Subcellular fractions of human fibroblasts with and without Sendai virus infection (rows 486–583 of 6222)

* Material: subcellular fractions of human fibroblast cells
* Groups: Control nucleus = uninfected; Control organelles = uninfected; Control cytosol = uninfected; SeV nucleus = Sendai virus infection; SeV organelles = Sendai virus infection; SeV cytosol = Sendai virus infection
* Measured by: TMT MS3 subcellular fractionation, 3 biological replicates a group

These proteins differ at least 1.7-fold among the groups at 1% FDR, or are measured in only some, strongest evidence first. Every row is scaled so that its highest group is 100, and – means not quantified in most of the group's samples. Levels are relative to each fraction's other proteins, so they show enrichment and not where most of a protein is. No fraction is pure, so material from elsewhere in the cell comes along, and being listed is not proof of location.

{"symbol": "ASMTL", "Control nucleus": 12, "Control organelles": 20, "Control cytosol": 90, "SeV nucleus": 12, "SeV organelles": 20, "SeV cytosol": 100}
{"symbol": "H2AX", "Control nucleus": 100, "Control organelles": 20, "Control cytosol": 14, "SeV nucleus": 87, "SeV organelles": 17, "SeV cytosol": 13}
{"symbol": "PPP1R11", "Control nucleus": 10, "Control organelles": 11, "Control cytosol": 100, "SeV nucleus": 12, "SeV organelles": 12, "SeV cytosol": 94}
{"symbol": "IDI1", "Control nucleus": 11, "Control organelles": 15, "Control cytosol": 92, "SeV nucleus": 11, "SeV organelles": 15, "SeV cytosol": 100}
{"symbol": "ACY1", "Control nucleus": 15, "Control organelles": 12, "Control cytosol": 97, "SeV nucleus": 14, "SeV organelles": 13, "SeV cytosol": 100}
{"symbol": "SENP3", "Control nucleus": 99, "Control organelles": 18, "Control cytosol": 14, "SeV nucleus": 100, "SeV organelles": 14, "SeV cytosol": 9}
{"symbol": "IAH1", "Control nucleus": 14, "Control organelles": 15, "Control cytosol": 99, "SeV nucleus": 13, "SeV organelles": 15, "SeV cytosol": 100}
{"symbol": "UBE2L3", "Control nucleus": 11, "Control organelles": 15, "Control cytosol": 97, "SeV nucleus": 11, "SeV organelles": 16, "SeV cytosol": 100}
{"symbol": "QARS1", "Control nucleus": 14, "Control organelles": 27, "Control cytosol": 100, "SeV nucleus": 16, "SeV organelles": 26, "SeV cytosol": 98}
{"symbol": "TIGAR", "Control nucleus": 12, "Control organelles": 17, "Control cytosol": 100, "SeV nucleus": 12, "SeV organelles": 19, "SeV cytosol": 89}
{"symbol": "PKLR", "Control nucleus": 9, "Control organelles": 12, "Control cytosol": 100, "SeV nucleus": 11, "SeV organelles": 11, "SeV cytosol": 89}
{"symbol": "PTPA", "Control nucleus": 11, "Control organelles": 10, "Control cytosol": 82, "SeV nucleus": 11, "SeV organelles": 11, "SeV cytosol": 100}
{"symbol": "IL6", "Control nucleus": 7, "Control organelles": 6, "Control cytosol": 7, "SeV nucleus": 35, "SeV organelles": 100, "SeV cytosol": 18}
{"symbol": "NEK9", "Control nucleus": 12, "Control organelles": 23, "Control cytosol": 100, "SeV nucleus": 13, "SeV organelles": 23, "SeV cytosol": 91}
{"symbol": "SUGT1", "Control nucleus": 17, "Control organelles": 13, "Control cytosol": 100, "SeV nucleus": 16, "SeV organelles": 16, "SeV cytosol": 99}
{"symbol": "ASL", "Control nucleus": 9, "Control organelles": 10, "Control cytosol": 100, "SeV nucleus": 10, "SeV organelles": 9, "SeV cytosol": 97}
{"symbol": "COPB2", "Control nucleus": 16, "Control organelles": 20, "Control cytosol": 96, "SeV nucleus": 16, "SeV organelles": 24, "SeV cytosol": 100}
{"symbol": "PTGES3", "Control nucleus": 16, "Control organelles": 11, "Control cytosol": 100, "SeV nucleus": 16, "SeV organelles": 12, "SeV cytosol": 92}
{"symbol": "ARL3", "Control nucleus": 10, "Control organelles": 13, "Control cytosol": 100, "SeV nucleus": 9, "SeV organelles": 14, "SeV cytosol": 93}
{"symbol": "HSPB6", "Control nucleus": 8, "Control organelles": 7, "Control cytosol": 89, "SeV nucleus": 9, "SeV organelles": 9, "SeV cytosol": 100}
{"symbol": "NUDT3", "Control nucleus": 7, "Control organelles": 8, "Control cytosol": 100, "SeV nucleus": 6, "SeV organelles": 10, "SeV cytosol": 96}
{"symbol": "PIK3R3", "Control nucleus": 83, "Control organelles": 14, "Control cytosol": 10, "SeV nucleus": 100, "SeV organelles": 12, "SeV cytosol": 8}
{"symbol": "EEF1AKMT2", "Control nucleus": 9, "Control organelles": 15, "Control cytosol": 100, "SeV nucleus": 9, "SeV organelles": 17, "SeV cytosol": 79}
{"symbol": "FHL3", "Control nucleus": 13, "Control organelles": 11, "Control cytosol": 100, "SeV nucleus": 14, "SeV organelles": 12, "SeV cytosol": 86}
{"symbol": "HNRNPM", "Control nucleus": 100, "Control organelles": 20, "Control cytosol": 14, "SeV nucleus": 98, "SeV organelles": 16, "SeV cytosol": 12}
{"symbol": "DDX47", "Control nucleus": 100, "Control organelles": 20, "Control cytosol": 13, "SeV nucleus": 98, "SeV organelles": 17, "SeV cytosol": 11}
{"symbol": "ACSS2", "Control nucleus": 10, "Control organelles": 12, "Control cytosol": 100, "SeV nucleus": 10, "SeV organelles": 14, "SeV cytosol": 98}
{"symbol": "UCK2", "Control nucleus": 16, "Control organelles": 10, "Control cytosol": 100, "SeV nucleus": 15, "SeV organelles": 10, "SeV cytosol": 95}
{"symbol": "EMC3", "Control nucleus": 84, "Control organelles": 100, "Control cytosol": 14, "SeV nucleus": 82, "SeV organelles": 95, "SeV cytosol": 13}
{"symbol": "SFPQ", "Control nucleus": 100, "Control organelles": 20, "Control cytosol": 14, "SeV nucleus": 96, "SeV organelles": 16, "SeV cytosol": 12}
{"symbol": "MICAL1", "Control nucleus": 14, "Control organelles": 26, "Control cytosol": 98, "SeV nucleus": 14, "SeV organelles": 29, "SeV cytosol": 100}
{"symbol": "U2AF2", "Control nucleus": 100, "Control organelles": 17, "Control cytosol": 16, "SeV nucleus": 94, "SeV organelles": 16, "SeV cytosol": 13}
{"symbol": "GRIPAP1", "Control nucleus": 13, "Control organelles": 21, "Control cytosol": 94, "SeV nucleus": 14, "SeV organelles": 21, "SeV cytosol": 100}
{"symbol": "NDRG1", "Control nucleus": 13, "Control organelles": 21, "Control cytosol": 100, "SeV nucleus": 15, "SeV organelles": 26, "SeV cytosol": 99}
{"symbol": "UBE2C", "Control nucleus": 10, "Control organelles": 20, "Control cytosol": 98, "SeV nucleus": 9, "SeV organelles": 19, "SeV cytosol": 100}
{"symbol": "GTF2I", "Control nucleus": 100, "Control organelles": 18, "Control cytosol": 15, "SeV nucleus": 93, "SeV organelles": 15, "SeV cytosol": 13}
{"symbol": "MVD", "Control nucleus": 14, "Control organelles": 14, "Control cytosol": 100, "SeV nucleus": 15, "SeV organelles": 16, "SeV cytosol": 99}
{"symbol": "GSPT2", "Control nucleus": 12, "Control organelles": 25, "Control cytosol": 100, "SeV nucleus": 11, "SeV organelles": 27, "SeV cytosol": 99}
{"symbol": "CHD5", "Control nucleus": 100, "Control organelles": 16, "Control cytosol": 12, "SeV nucleus": 98, "SeV organelles": 15, "SeV cytosol": 10}
{"symbol": "NUMA1", "Control nucleus": 100, "Control organelles": 17, "Control cytosol": 14, "SeV nucleus": 99, "SeV organelles": 16, "SeV cytosol": 13}
{"symbol": "SLC30A1", "Control nucleus": 49, "Control organelles": 100, "Control cytosol": 11, "SeV nucleus": 51, "SeV organelles": 93, "SeV cytosol": 13}
{"symbol": "RAD23B", "Control nucleus": 16, "Control organelles": 12, "Control cytosol": 96, "SeV nucleus": 16, "SeV organelles": 13, "SeV cytosol": 100}
{"symbol": "EPRS1", "Control nucleus": 13, "Control organelles": 26, "Control cytosol": 100, "SeV nucleus": 13, "SeV organelles": 24, "SeV cytosol": 100}
{"symbol": "PSMG3", "Control nucleus": 16, "Control organelles": 13, "Control cytosol": 94, "SeV nucleus": 13, "SeV organelles": 12, "SeV cytosol": 100}
{"symbol": "ALYREF", "Control nucleus": 100, "Control organelles": 20, "Control cytosol": 15, "SeV nucleus": 87, "SeV organelles": 15, "SeV cytosol": 10}
{"symbol": "LHPP", "Control nucleus": 9, "Control organelles": 12, "Control cytosol": 96, "SeV nucleus": 10, "SeV organelles": 11, "SeV cytosol": 100}
{"symbol": "AAMDC", "Control nucleus": 9, "Control organelles": 10, "Control cytosol": 99, "SeV nucleus": 8, "SeV organelles": 11, "SeV cytosol": 100}
{"symbol": "ANP32E", "Control nucleus": 29, "Control organelles": 11, "Control cytosol": 100, "SeV nucleus": 28, "SeV organelles": 12, "SeV cytosol": 99}
{"symbol": "PRPS2", "Control nucleus": 14, "Control organelles": 20, "Control cytosol": 100, "SeV nucleus": 13, "SeV organelles": 21, "SeV cytosol": 94}
{"symbol": "GMPPB", "Control nucleus": 11, "Control organelles": 9, "Control cytosol": 87, "SeV nucleus": 12, "SeV organelles": 10, "SeV cytosol": 100}
{"symbol": "CDC34", "Control nucleus": 10, "Control organelles": 15, "Control cytosol": 96, "SeV nucleus": 12, "SeV organelles": 19, "SeV cytosol": 100}
{"symbol": "NAA15", "Control nucleus": 15, "Control organelles": 23, "Control cytosol": 90, "SeV nucleus": 13, "SeV organelles": 26, "SeV cytosol": 100}
{"symbol": "JMJD6", "Control nucleus": 42, "Control organelles": 12, "Control cytosol": 97, "SeV nucleus": 39, "SeV organelles": 13, "SeV cytosol": 100}
{"symbol": "HECTD1", "Control nucleus": 15, "Control organelles": 23, "Control cytosol": 99, "SeV nucleus": 15, "SeV organelles": 23, "SeV cytosol": 100}
{"symbol": "NUCKS1", "Control nucleus": 18, "Control organelles": 6, "Control cytosol": 77, "SeV nucleus": 14, "SeV organelles": 6, "SeV cytosol": 100}
{"symbol": "ACP1", "Control nucleus": 12, "Control organelles": 11, "Control cytosol": 87, "SeV nucleus": 11, "SeV organelles": 13, "SeV cytosol": 100}
{"symbol": "NIBAN1", "Control nucleus": 14, "Control organelles": 32, "Control cytosol": 97, "SeV nucleus": 14, "SeV organelles": 34, "SeV cytosol": 100}
{"symbol": "PREPL", "Control nucleus": 16, "Control organelles": 19, "Control cytosol": 100, "SeV nucleus": 15, "SeV organelles": 19, "SeV cytosol": 100}
{"symbol": "KLC2", "Control nucleus": 14, "Control organelles": 26, "Control cytosol": 98, "SeV nucleus": 16, "SeV organelles": 26, "SeV cytosol": 100}
{"symbol": "TAGLN2", "Control nucleus": 16, "Control organelles": 15, "Control cytosol": 95, "SeV nucleus": 16, "SeV organelles": 17, "SeV cytosol": 100}
{"symbol": "TWF2", "Control nucleus": 16, "Control organelles": 16, "Control cytosol": 94, "SeV nucleus": 16, "SeV organelles": 18, "SeV cytosol": 100}
{"symbol": "SLC38A2", "Control nucleus": 46, "Control organelles": 100, "Control cytosol": 11, "SeV nucleus": 42, "SeV organelles": 89, "SeV cytosol": 8}
{"symbol": "ACTN1", "Control nucleus": 24, "Control organelles": 17, "Control cytosol": 93, "SeV nucleus": 25, "SeV organelles": 19, "SeV cytosol": 100}
{"symbol": "PDS5A", "Control nucleus": 92, "Control organelles": 22, "Control cytosol": 15, "SeV nucleus": 100, "SeV organelles": 20, "SeV cytosol": 12}
{"symbol": "RBM15", "Control nucleus": 97, "Control organelles": 24, "Control cytosol": 14, "SeV nucleus": 100, "SeV organelles": 22, "SeV cytosol": 12}
{"symbol": "DAP", "Control nucleus": 9, "Control organelles": 13, "Control cytosol": 78, "SeV nucleus": 11, "SeV organelles": 16, "SeV cytosol": 100}
{"symbol": "NSFL1C", "Control nucleus": 18, "Control organelles": 15, "Control cytosol": 100, "SeV nucleus": 16, "SeV organelles": 15, "SeV cytosol": 96}
{"symbol": "GBP2", "Control nucleus": 11, "Control organelles": 10, "Control cytosol": 82, "SeV nucleus": 11, "SeV organelles": 12, "SeV cytosol": 100}
{"symbol": "USP9X", "Control nucleus": 12, "Control organelles": 23, "Control cytosol": 100, "SeV nucleus": 14, "SeV organelles": 25, "SeV cytosol": 100}
{"symbol": "UBQLN2", "Control nucleus": 11, "Control organelles": 13, "Control cytosol": 100, "SeV nucleus": 11, "SeV organelles": 15, "SeV cytosol": 85}
{"symbol": "CHORDC1", "Control nucleus": 13, "Control organelles": 15, "Control cytosol": 93, "SeV nucleus": 11, "SeV organelles": 16, "SeV cytosol": 100}
{"symbol": "SLK", "Control nucleus": 14, "Control organelles": 24, "Control cytosol": 100, "SeV nucleus": 15, "SeV organelles": 27, "SeV cytosol": 97}
{"symbol": "PPP1R14B", "Control nucleus": 7, "Control organelles": 7, "Control cytosol": 60, "SeV nucleus": 8, "SeV organelles": 8, "SeV cytosol": 100}
{"symbol": "GNE", "Control nucleus": 11, "Control organelles": 13, "Control cytosol": 92, "SeV nucleus": 12, "SeV organelles": 14, "SeV cytosol": 100}
{"symbol": "SNRNP70", "Control nucleus": 90, "Control organelles": 16, "Control cytosol": 14, "SeV nucleus": 100, "SeV organelles": 14, "SeV cytosol": 12}
{"symbol": "MBD2", "Control nucleus": 95, "Control organelles": 18, "Control cytosol": 13, "SeV nucleus": 100, "SeV organelles": 16, "SeV cytosol": 11}
{"symbol": "ALCAM", "Control nucleus": 54, "Control organelles": 95, "Control cytosol": 18, "SeV nucleus": 58, "SeV organelles": 100, "SeV cytosol": 18}
{"symbol": "PNN", "Control nucleus": 100, "Control organelles": 22, "Control cytosol": 14, "SeV nucleus": 92, "SeV organelles": 17, "SeV cytosol": 12}
{"symbol": "SH3GL1", "Control nucleus": 12, "Control organelles": 19, "Control cytosol": 100, "SeV nucleus": 14, "SeV organelles": 24, "SeV cytosol": 95}
{"symbol": "CCS", "Control nucleus": 12, "Control organelles": 13, "Control cytosol": 100, "SeV nucleus": 12, "SeV organelles": 14, "SeV cytosol": 99}
{"symbol": "PRPSAP2", "Control nucleus": 13, "Control organelles": 26, "Control cytosol": 98, "SeV nucleus": 15, "SeV organelles": 29, "SeV cytosol": 100}
{"symbol": "ARHGEF10", "Control nucleus": 14, "Control organelles": 25, "Control cytosol": 94, "SeV nucleus": 14, "SeV organelles": 26, "SeV cytosol": 100}
{"symbol": "CIAPIN1", "Control nucleus": 12, "Control organelles": 14, "Control cytosol": 88, "SeV nucleus": 11, "SeV organelles": 16, "SeV cytosol": 100}
{"symbol": "HMGN3", "Control nucleus": 100, "Control organelles": 18, "Control cytosol": 7, "SeV nucleus": 76, "SeV organelles": 13, "SeV cytosol": 6}
{"symbol": "AKR7A2", "Control nucleus": 14, "Control organelles": 16, "Control cytosol": 100, "SeV nucleus": 14, "SeV organelles": 16, "SeV cytosol": 90}
{"symbol": "STOM", "Control nucleus": 38, "Control organelles": 93, "Control cytosol": 16, "SeV nucleus": 38, "SeV organelles": 100, "SeV cytosol": 16}
{"symbol": "SETD7", "Control nucleus": 13, "Control organelles": 7, "Control cytosol": 99, "SeV nucleus": 12, "SeV organelles": 7, "SeV cytosol": 100}
{"symbol": "NAPRT", "Control nucleus": 11, "Control organelles": 11, "Control cytosol": 100, "SeV nucleus": 12, "SeV organelles": 11, "SeV cytosol": 93}
{"symbol": "RELCH", "Control nucleus": 14, "Control organelles": 28, "Control cytosol": 91, "SeV nucleus": 15, "SeV organelles": 29, "SeV cytosol": 100}
{"symbol": "CTU2", "Control nucleus": 13, "Control organelles": 19, "Control cytosol": 96, "SeV nucleus": 13, "SeV organelles": 19, "SeV cytosol": 100}
{"symbol": "TRIM47", "Control nucleus": 12, "Control organelles": 18, "Control cytosol": 97, "SeV nucleus": 14, "SeV organelles": 21, "SeV cytosol": 100}
{"symbol": "PPP1R7", "Control nucleus": 13, "Control organelles": 15, "Control cytosol": 96, "SeV nucleus": 14, "SeV organelles": 15, "SeV cytosol": 100}
{"symbol": "APAF1", "Control nucleus": 15, "Control organelles": 17, "Control cytosol": 95, "SeV nucleus": 15, "SeV organelles": 17, "SeV cytosol": 100}
{"symbol": "KYAT1", "Control nucleus": 11, "Control organelles": 14, "Control cytosol": 81, "SeV nucleus": 12, "SeV organelles": 15, "SeV cytosol": 100}
{"symbol": "NDUFA11", "Control nucleus": 49, "Control organelles": 95, "Control cytosol": 8, "SeV nucleus": 48, "SeV organelles": 100, "SeV cytosol": 8}
{"symbol": "CAPG", "Control nucleus": 12, "Control organelles": 18, "Control cytosol": 100, "SeV nucleus": 13, "SeV organelles": 21, "SeV cytosol": 94}
{"symbol": "PAICS", "Control nucleus": 15, "Control organelles": 20, "Control cytosol": 100, "SeV nucleus": 16, "SeV organelles": 20, "SeV cytosol": 98}
{"symbol": "LYN", "Control nucleus": 50, "Control organelles": 96, "Control cytosol": 14, "SeV nucleus": 52, "SeV organelles": 100, "SeV cytosol": 15}